Title: Proteins of native and decellularized pig vocal fold and decellularized small intestinal submucosa

Pig vocal folds were dissected from the larynx and either analysed as native tissue or decellularized by salt lysis, nuclease treatment and isopropanol, then cryomilled to a powder. A commercial decellularized matrix made from pig small intestinal submucosa, a widely used regenerative biomaterial, was analysed alongside them. Decellularization aims to strip cells and keep the extracellular matrix, so leftover cellular proteins indicate how complete the process was.

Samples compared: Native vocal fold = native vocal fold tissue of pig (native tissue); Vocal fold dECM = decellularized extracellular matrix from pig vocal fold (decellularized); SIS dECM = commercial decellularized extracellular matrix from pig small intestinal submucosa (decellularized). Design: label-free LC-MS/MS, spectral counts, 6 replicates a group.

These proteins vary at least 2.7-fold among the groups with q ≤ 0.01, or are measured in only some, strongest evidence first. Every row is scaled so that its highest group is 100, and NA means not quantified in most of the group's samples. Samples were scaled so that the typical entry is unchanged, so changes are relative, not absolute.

Myosin-1 (MYH1) [Q9TV61]: Native vocal fold = 100, Vocal fold dECM = 52, SIS dECM = <1; Calcium-transporting ATPase (ATP2A1) [A0A8D1AY45]: Native vocal fold = 100, Vocal fold dECM = 23, SIS dECM = <1; Collagen alpha-5(VI) chain (COL6A5) [A0A8D1H7U8]: Native vocal fold = 2, Vocal fold dECM = 7, SIS dECM = 100; Peripherin (PRPH) [A0A8D0V205]: Native vocal fold = NA, Vocal fold dECM = 2, SIS dECM = 100; Keratin 18 (KRT18) [A0A5G2RBD3]: Native vocal fold = 41, Vocal fold dECM = 100, SIS dECM = 2; ATP synthase peripheral stalk subunit d, mitochondrial (ATP5PD) [A0A8D0MU98]: Native vocal fold = 63, Vocal fold dECM = 100, SIS dECM = 3; Adenylate kinase isoenzyme 1 (AK1) [P00571]: Native vocal fold = 97, Vocal fold dECM = 100, SIS dECM = 3; Actinin alpha 3 (ACTN3) [A0A5G2QU26]: Native vocal fold = 100, Vocal fold dECM = 62, SIS dECM = 3; Alpha-2-macroglobulin (A2M) [A0A8D1JCS4]: Native vocal fold = 100, Vocal fold dECM = 4, SIS dECM = 59; ATP synthase peripheral stalk subunit OSCP, mitochondrial (ATP5PO) [Q2EN81]: Native vocal fold = 67, Vocal fold dECM = 100, SIS dECM = 4; Creatine kinase B-type (CKB) [Q29594]: Native vocal fold = 4, Vocal fold dECM = 13, SIS dECM = 100; Complement C4-A isoform 1 preproprotein (A0A480VVV0): Native vocal fold = 29, Vocal fold dECM = 6, SIS dECM = 100; Creatine kinase M-type (CKM) [Q5XLD3]: Native vocal fold = 100, Vocal fold dECM = 74, SIS dECM = 6; Pyruvate dehydrogenase E1 component subunit beta (PDHB) [A0A8D1B2N4]: Native vocal fold = 92, Vocal fold dECM = 100, SIS dECM = 6; Beta-enolase (ENO3) [Q1KYT0]: Native vocal fold = 100, Vocal fold dECM = 32, SIS dECM = 6; Actinin alpha 2 (ACTN2) [A0A8D1QD64]: Native vocal fold = 100, Vocal fold dECM = 54, SIS dECM = 7; Macro domain-containing protein (A0A8D0V9X6): Native vocal fold = 35, Vocal fold dECM = 6, SIS dECM = 100; Glycogen debranching enzyme (A0A8D0I734): Native vocal fold = 100, Vocal fold dECM = 36, SIS dECM = 6; Cytochrome c oxidase subunit 2 (MT-CO2) [P50667]: Native vocal fold = 67, Vocal fold dECM = 100, SIS dECM = 6; Troponin C, skeletal muscle (TNNC2) [P02587]: Native vocal fold = 100, Vocal fold dECM = 35, SIS dECM = 5; Calcium-activated chloride channel regulator 1 (A0A8D0YMY1): Native vocal fold = 64, Vocal fold dECM = 100, SIS dECM = 7; Complement C3 (A0A480RHT1): Native vocal fold = 63, Vocal fold dECM = 9, SIS dECM = 100; Inter-alpha-trypsin inhibitor heavy chain 4 (A0A8D1MZ28): Native vocal fold = 51, Vocal fold dECM = 7, SIS dECM = 100; Olfactomedin like 3 (OLFML3) [H6UWK6]: Native vocal fold = NA, Vocal fold dECM = 7, SIS dECM = 100.
ADP/ATP translocase (SLC25A4) [A0A4X1VRN7]: Native vocal fold = 100, Vocal fold dECM = 52, SIS dECM = 9; Sorbin and SH3 domain-containing protein 2 (A0A8D0NQ88): Native vocal fold = 6, Vocal fold dECM = 8, SIS dECM = 100; Electron transfer flavoprotein subunit alpha (A0A8D0K5U4): Native vocal fold = 91, Vocal fold dECM = 100, SIS dECM = 6; Cytochrome b-c1 complex subunit 1, mitochondrial (UQCRC1) [A0A8D1YJ09]: Native vocal fold = 100, Vocal fold dECM = 76, SIS dECM = 9; Very long-chain specific acyl-CoA dehydrogenase, mitochondrial (ACADVL) [A0A8D0YF07]: Native vocal fold = 100, Vocal fold dECM = 21, SIS dECM = 6; Serpin domain-containing protein (LOC396684) [F1SCC7]: Native vocal fold = 95, Vocal fold dECM = 8, SIS dECM = 100; Hemopexin (HPX) [P50828]: Native vocal fold = 100, Vocal fold dECM = 7, SIS dECM = 24; Ceruloplasmin (CP) [A0A8D1C964]: Native vocal fold = 100, Vocal fold dECM = 7, SIS dECM = 74; Glutathione S-transferase (Q29057): Native vocal fold = 9, Vocal fold dECM = 6, SIS dECM = 100; Fibronectin type-III domain-containing protein (ABI3BP) [A0A8D1N4Z5]: Native vocal fold = 100, Vocal fold dECM = 84, SIS dECM = 6; Tropomyosin alpha-4 chain (A0A481CYG3): Native vocal fold = 8, Vocal fold dECM = 26, SIS dECM = 100; Multifunctional fusion protein (PKM) [A0A8D0Y5R0]: Native vocal fold = 100, Vocal fold dECM = 12, SIS dECM = 37; 2-oxoglutarate dehydrogenase complex component E1 (OGDH) [A0A8D1T3S7]: Native vocal fold = 100, Vocal fold dECM = 70, SIS dECM = 9; Fructose-bisphosphate aldolase (ALDOA) [A0A8D1HN75]: Native vocal fold = 100, Vocal fold dECM = 14, SIS dECM = 10; Cytochrome b-c1 complex subunit 2, mitochondrial (A0A481AYC1): Native vocal fold = 65, Vocal fold dECM = 100, SIS dECM = 10; NADH dehydrogenase [ubiquinone] iron-sulfur protein 3, mitochondrial (NDUFS3) [A0A286ZNN4]: Native vocal fold = 69, Vocal fold dECM = 100, SIS dECM = 10; Succinate dehydrogenase [ubiquinone] iron-sulfur subunit, mitochondrial (SDHB) [Q007T0]: Native vocal fold = 72, Vocal fold dECM = 100, SIS dECM = 11; NADH-ubiquinone oxidoreductase 75 kDa subunit, mitochondrial (NDUFS1) [A0A8D1AAL8]: Native vocal fold = 100, Vocal fold dECM = 83, SIS dECM = 11; Guanylate binding protein 1, interferon-inducible (LOC100523492) [A0A8D0VVA6]: Native vocal fold = 13, Vocal fold dECM = 7, SIS dECM = 100; Solute carrier family 25 member 11 (A0A8D0ZEE2): Native vocal fold = 100, Vocal fold dECM = 62, SIS dECM = 10; Sodium/potassium-transporting ATPase subunit beta-1 (ATP1B1) [P05027]: Native vocal fold = 58, Vocal fold dECM = 100, SIS dECM = 12; Phosphatidylethanolamine-binding protein 1 (PEBP1) [A0A8D1IYQ4]: Native vocal fold = 100, Vocal fold dECM = 19, SIS dECM = 7; Malate dehydrogenase, cytoplasmic (MDH1) [P11708]: Native vocal fold = 100, Vocal fold dECM = 14, SIS dECM = 12; Acetyltransferase component of pyruvate dehydrogenase complex (DLAT) [A0A5G2R3I6]: Native vocal fold = 100, Vocal fold dECM = 80, SIS dECM = 11.
Phosphoglycerate mutase (PGAM2) [B5KJG2]: Native vocal fold = 100, Vocal fold dECM = 26, SIS dECM = 10; Alpha-2-HS-glycoprotein (A0A8D1EPS0): Native vocal fold = 100, Vocal fold dECM = 10, SIS dECM = 24; C-type lectin domain family 3 member B (CLEC3B) [A0A4X1TEJ3]: Native vocal fold = 100, Vocal fold dECM = 9, SIS dECM = 60; Alpha-crystallin B chain (CRYAB) [Q7M2W6]: Native vocal fold = 35, Vocal fold dECM = 100, SIS dECM = 10; NADH dehydrogenase [ubiquinone] flavoprotein 2, mitochondrial (NDUFV2) [A0A287BG40]: Native vocal fold = 85, Vocal fold dECM = 100, SIS dECM = 9; Sodium/potassium-transporting ATPase subunit alpha-1 (ATP1A1) [P05024]: Native vocal fold = 100, Vocal fold dECM = 65, SIS dECM = 10; Small ribosomal subunit protein eS12 (RPS12) [P46405]: Native vocal fold = 79, Vocal fold dECM = 100, SIS dECM = 13; Cytosol aminopeptidase (LAP3) [P28839]: Native vocal fold = 100, Vocal fold dECM = 11, SIS dECM = 58; Aspartate aminotransferase, mitochondrial (GOT2) [P00506]: Native vocal fold = 100, Vocal fold dECM = 60, SIS dECM = 16; Potassium channel tetramerization domain containing 12 (KCTD12) [A0A8W4FMQ4]: Native vocal fold = 27, Vocal fold dECM = 13, SIS dECM = 100; Asporin (ASPN) [A0A8D1VZA0]: Native vocal fold = 15, Vocal fold dECM = 26, SIS dECM = 100; Serpin family D member 1 (SERPIND1) [A0A8D0JJ69]: Native vocal fold = 48, Vocal fold dECM = 11, SIS dECM = 100; Glutamine amidotransferase-like class 1 domain-containing protein 3A, mitochondrial (GATD3) [A0A8D1F1L4]: Native vocal fold = 75, Vocal fold dECM = 100, SIS dECM = 13; Albumin (A0A8D1Y974): Native vocal fold = 100, Vocal fold dECM = 12, SIS dECM = 41; Tubulin, beta 2B class IIb (TUBB2B) [A0A287AZ37]: Native vocal fold = 14, Vocal fold dECM = 19, SIS dECM = 100; Serpin domain-containing protein (LOC106504545) [F1SCC9]: Native vocal fold = 100, Vocal fold dECM = 11, SIS dECM = 51; Haptoglobin (HP) [Q8SPS7]: Native vocal fold = 100, Vocal fold dECM = 31, SIS dECM = 11; Amine oxidase (A0A4X1VI28): Native vocal fold = 12, Vocal fold dECM = NA, SIS dECM = 100; Peroxiredoxin-5 (PRDX5) [A0A8D0VPF4]: Native vocal fold = 60, Vocal fold dECM = 100, SIS dECM = 17; Alpha-1,4 glucan phosphorylase (A0A8D1I2U8): Native vocal fold = 100, Vocal fold dECM = 52, SIS dECM = 16; FERM domain containing kindlin 2 (FERMT2) [A0A8D0MDH7]: Native vocal fold = 13, Vocal fold dECM = NA, SIS dECM = 100; IQ motif containing GTPase activating protein 2 (IQGAP2) [A0A8D1CT97]: Native vocal fold = 64, Vocal fold dECM = 100, SIS dECM = 12; Malate dehydrogenase, mitochondrial (MDH2) [P00346]: Native vocal fold = 100, Vocal fold dECM = 55, SIS dECM = 18; Caveolae associated protein 2 (CAVIN2) [A0A4X1SGA2]: Native vocal fold = 16, Vocal fold dECM = 34, SIS dECM = 100.
Histone H2A (H2AC21) [A0A8D0MCS8]: Native vocal fold = 72, Vocal fold dECM = 18, SIS dECM = 100; Serotransferrin (TF) [P09571]: Native vocal fold = 100, Vocal fold dECM = 13, SIS dECM = 12; Triosephosphate isomerase (A0A8D2AG97): Native vocal fold = 100, Vocal fold dECM = 40, SIS dECM = 18; Olfactomedin-like domain-containing protein (A0A4X1SIJ4): Native vocal fold = NA, Vocal fold dECM = 15, SIS dECM = 100; ADP-ribosylation factor (ARF4) [A0A287A1M9]: Native vocal fold = 84, Vocal fold dECM = 100, SIS dECM = 14; Aconitate hydratase, mitochondrial (ACO2) [P16276]: Native vocal fold = 100, Vocal fold dECM = 45, SIS dECM = 21; Acetyl-CoA acetyltransferase, mitochondrial (ACAT1) [A0A4X1UYA3]: Native vocal fold = 100, Vocal fold dECM = 52, SIS dECM = 17; Calreticulin (CALR) [P28491]: Native vocal fold = 48, Vocal fold dECM = 100, SIS dECM = 19; Laminin subunit alpha-4 (A0A480WAI5): Native vocal fold = 17, Vocal fold dECM = 46, SIS dECM = 100; Alpha-1-antichymotrypsin 2 (SERPINA3-2) [A0A8D1FDI9]: Native vocal fold = 100, Vocal fold dECM = 15, SIS dECM = 53; Peroxiredoxin-6 (PRDX6) [Q9TSX9]: Native vocal fold = 100, Vocal fold dECM = 16, SIS dECM = 37; Medium-chain specific acyl-CoA dehydrogenase, mitochondrial (ACADM) [P41367]: Native vocal fold = 100, Vocal fold dECM = 45, SIS dECM = 14; Fructose-bisphosphate aldolase (ALDOC) [A0A4X1TPV9]: Native vocal fold = 100, Vocal fold dECM = 15, SIS dECM = 27; Thioredoxin domain-containing protein 5 (TXNDC5) [A0A8D1ABH5]: Native vocal fold = 53, Vocal fold dECM = 100, SIS dECM = 18; Isocitrate dehydrogenase [NADP], mitochondrial (IDH2) [P33198]: Native vocal fold = 100, Vocal fold dECM = 54, SIS dECM = 21; Complement factor B (A0A8D1B0Z8): Native vocal fold = 62, Vocal fold dECM = 18, SIS dECM = 100; Non-selective voltage-gated ion channel VDAC1 (VDAC1) [Q9MZ16]: Native vocal fold = 100, Vocal fold dECM = 93, SIS dECM = 23; Histone H2A (H2AC15) [A0A8D0MDV6]: Native vocal fold = 92, Vocal fold dECM = 20, SIS dECM = 100; Succinate dehydrogenase [ubiquinone] flavoprotein subunit, mitochondrial (SDHA) [Q0QF01]: Native vocal fold = 100, Vocal fold dECM = 58, SIS dECM = 19; ATP synthase subunit beta (ATP5F1B) [K7GLT8]: Native vocal fold = 83, Vocal fold dECM = 100, SIS dECM = 20; Heat shock protein family A (Hsp70) member 8 (HSPA8) [A0A286ZWK2]: Native vocal fold = 100, Vocal fold dECM = 25, SIS dECM = 86; Dihydrolipoyllysine-residue succinyltransferase component of 2-oxoglutarate dehydrogenase complex, mitochondrial (DLST) [Q9N0F1]: Native vocal fold = 72, Vocal fold dECM = 100, SIS dECM = 20; L-lactate dehydrogenase A chain (LDHA) [P00339]: Native vocal fold = 100, Vocal fold dECM = 25, SIS dECM = 21; Small ribosomal subunit protein uS7 (A0A480TWI0): Native vocal fold = 100, Vocal fold dECM = 79, SIS dECM = 21.
Calnexin (CANX) [A0A8D1CNX4]: Native vocal fold = 68, Vocal fold dECM = 100, SIS dECM = 22; Glyceraldehyde-3-phosphate dehydrogenase (GAPDH) [P00355]: Native vocal fold = 100, Vocal fold dECM = 57, SIS dECM = 24; Stomatin (STOM) [A0A4X1UP22]: Native vocal fold = 24, Vocal fold dECM = 29, SIS dECM = 100; 60 kDa heat shock protein, mitochondrial (A0A8D1GNS4): Native vocal fold = 100, Vocal fold dECM = 92, SIS dECM = 27; Trifunctional enzyme subunit beta, mitochondrial (HADHB) [A0A8D1ME30]: Native vocal fold = 100, Vocal fold dECM = 70, SIS dECM = 26; Heat shock 70 kDa protein 1B (HSPA1B) [Q6S4N2]: Native vocal fold = 76, Vocal fold dECM = 31, SIS dECM = 100; Filamin-A isoform 1 (A0A480K1P6): Native vocal fold = 35, Vocal fold dECM = 41, SIS dECM = 100; F-actin cross-linking protein (ACTN1) [I3LLY3]: Native vocal fold = 59, Vocal fold dECM = 32, SIS dECM = 100; Citrate synthase, mitochondrial (CS) [P00889]: Native vocal fold = 100, Vocal fold dECM = 70, SIS dECM = 34; Histidine-rich glycoprotein (HRG) [A0A481B9A6]: Native vocal fold = 100, Vocal fold dECM = 31, SIS dECM = 96; Apolipoprotein A-I (APOA1) [P18648]: Native vocal fold = 100, Vocal fold dECM = 54, SIS dECM = 34; Collagen alpha-2(VI) chain (A0A480W6C8): Native vocal fold = 34, Vocal fold dECM = 47, SIS dECM = 100; Phosphoglycerate kinase 1 (PGK1) [Q7SIB7]: Native vocal fold = 100, Vocal fold dECM = 37, SIS dECM = 38; Keratin 8 (KRT8) [A0A4X1WBM7]: Native vocal fold = 100, Vocal fold dECM = 35, SIS dECM = NA.

Skeletal muscle proteins such as MYH1, ATP2A1, ACTN3, CKM and TNNC2 are highest in native vocal fold, reflecting the thyroarytenoid muscle that lies within the fold, and they remain substantial after decellularization. Several mitochondrial proteins (ATP5PD, ATP5PO, MT-CO2) reach their highest levels in the vocal fold matrix, which points to residual cellular material rather than pure matrix. Blood-derived proteins such as alpha-2-macroglobulin, complement C3 and inter-alpha-trypsin inhibitor heavy chain 4 are high in the intestinal matrix and native tissue but low in the vocal fold matrix, while COL6A5 and peripherin are largely confined to the intestinal product.